Negative-mode plasma metabolites in swine after blast polytrauma, hemorrhagic shock and REBOA in aortic Zone I or Zone III

Male Yorkshire swine received a complex blast injury (blast brain injury, bilateral open femur fractures and fixed-pressure hemorrhagic shock), with or without resuscitative endovascular balloon occlusion of the aorta (REBOA). Sham animals were instrumented but not injured. The balloon was inflated during the last 30 minutes of shock, either in Zone I (descending thoracic aorta, above the abdominal organ arteries) or in Zone III (infrarenal aorta), and animals were resuscitated with their shed blood. Plasma was sampled at the end of shock and 120 and 240 minutes later. Zone I occlusion cuts blood flow to the gut, liver and kidneys as well as the legs.

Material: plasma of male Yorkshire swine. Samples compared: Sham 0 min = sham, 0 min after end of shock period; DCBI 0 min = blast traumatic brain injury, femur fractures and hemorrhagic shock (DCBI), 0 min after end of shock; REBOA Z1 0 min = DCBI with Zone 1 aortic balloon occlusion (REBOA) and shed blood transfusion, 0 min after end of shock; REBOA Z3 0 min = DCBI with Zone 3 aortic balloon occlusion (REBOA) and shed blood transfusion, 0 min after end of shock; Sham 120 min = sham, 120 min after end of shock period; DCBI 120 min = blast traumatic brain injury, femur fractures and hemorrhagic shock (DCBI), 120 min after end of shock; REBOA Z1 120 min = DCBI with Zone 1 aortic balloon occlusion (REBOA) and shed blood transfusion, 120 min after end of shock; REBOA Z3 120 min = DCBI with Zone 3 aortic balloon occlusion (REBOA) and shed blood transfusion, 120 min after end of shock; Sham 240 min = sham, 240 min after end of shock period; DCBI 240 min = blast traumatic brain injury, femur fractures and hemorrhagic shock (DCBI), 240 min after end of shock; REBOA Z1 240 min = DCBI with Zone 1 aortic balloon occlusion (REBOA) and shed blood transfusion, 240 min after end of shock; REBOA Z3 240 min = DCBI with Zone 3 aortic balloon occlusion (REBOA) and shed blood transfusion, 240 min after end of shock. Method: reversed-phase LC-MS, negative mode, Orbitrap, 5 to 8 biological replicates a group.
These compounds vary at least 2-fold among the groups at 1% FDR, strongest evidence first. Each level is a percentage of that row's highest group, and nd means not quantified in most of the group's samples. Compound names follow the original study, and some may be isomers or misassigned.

| compound | Sham 0 min | DCBI 0 min | REBOA Z1 0 min | REBOA Z3 0 min | Sham 120 min | DCBI 120 min | REBOA Z1 120 min | REBOA Z3 120 min | Sham 240 min | DCBI 240 min | REBOA Z1 240 min | REBOA Z3 240 min |
| --- | --- | --- | --- | --- | --- | --- | --- | --- | --- | --- | --- | --- |
| Succinic acid | 4 | 87 | 81 | 100 | 4 | 8 | 32 | 5 | 5 | 5 | 14 | 5 |
| Allantoin | 7 | 31 | 15 | 39 | 10 | 49 | 95 | 47 | 11 | 45 | 100 | 49 |
| Fumaric acid | 23 | 50 | 88 | 100 | 11 | 15 | 87 | 12 | 2 | 10 | 75 | 16 |
| Malic acid | 16 | 81 | 69 | 100 | 12 | 21 | 98 | 28 | 14 | 15 | 57 | 21 |
| Lactic acid | 12 | 58 | 66 | 91 | 14 | 45 | 100 | 37 | 11 | 22 | 81 | 15 |
| Itaconic acid | 25 | 43 | 35 | 32 | 27 | 61 | 100 | 76 | 32 | 59 | 81 | 47 |
| Dehydroascorbic acid | 25 | 49 | 42 | 38 | 29 | 72 | 100 | 74 | 33 | 62 | 88 | 56 |
| Taurine | 16 | 53 | 42 | 63 | 32 | 67 | 97 | 58 | 27 | 72 | 100 | 60 |
| FA 18:1 | 44 | 68 | 100 | 67 | 56 | 36 | 56 | 19 | 47 | 32 | 58 | 28 |
| Arabitol | 22 | 65 | 100 | 57 | 23 | 48 | 68 | 40 | 32 | 33 | 85 | 35 |
| FA 18:3 | 28 | 51 | 100 | 54 | 38 | 23 | 26 | 21 | 26 | 32 | 28 | 30 |
| Glucose | 47 | 50 | 44 | 100 | 53 | 45 | 40 | 49 | 43 | 37 | 31 | 38 |
| 2-Oxoglutaric acid | 38 | 89 | 70 | 75 | 46 | 53 | 100 | 67 | 43 | 49 | 89 | 48 |
| Linoleic acid | 34 | 64 | 100 | 52 | 48 | 35 | 42 | 24 | 35 | 45 | 39 | 42 |
| Ascorbic acid | 53 | 75 | 54 | 70 | 43 | 55 | 100 | 50 | 51 | 60 | 85 | 36 |

Citric acid cycle intermediates (succinate, fumarate, malate) and lactate rise sharply in every injured group at the end of shock, as expected from tissue hypoxia. Only after Zone I occlusion do they stay well above the other groups at 120 and 240 minutes, consistent with prolonged ischemic stress below the balloon. All animals, including shams, received lactated Ringer's solution, so lactate is not purely endogenous.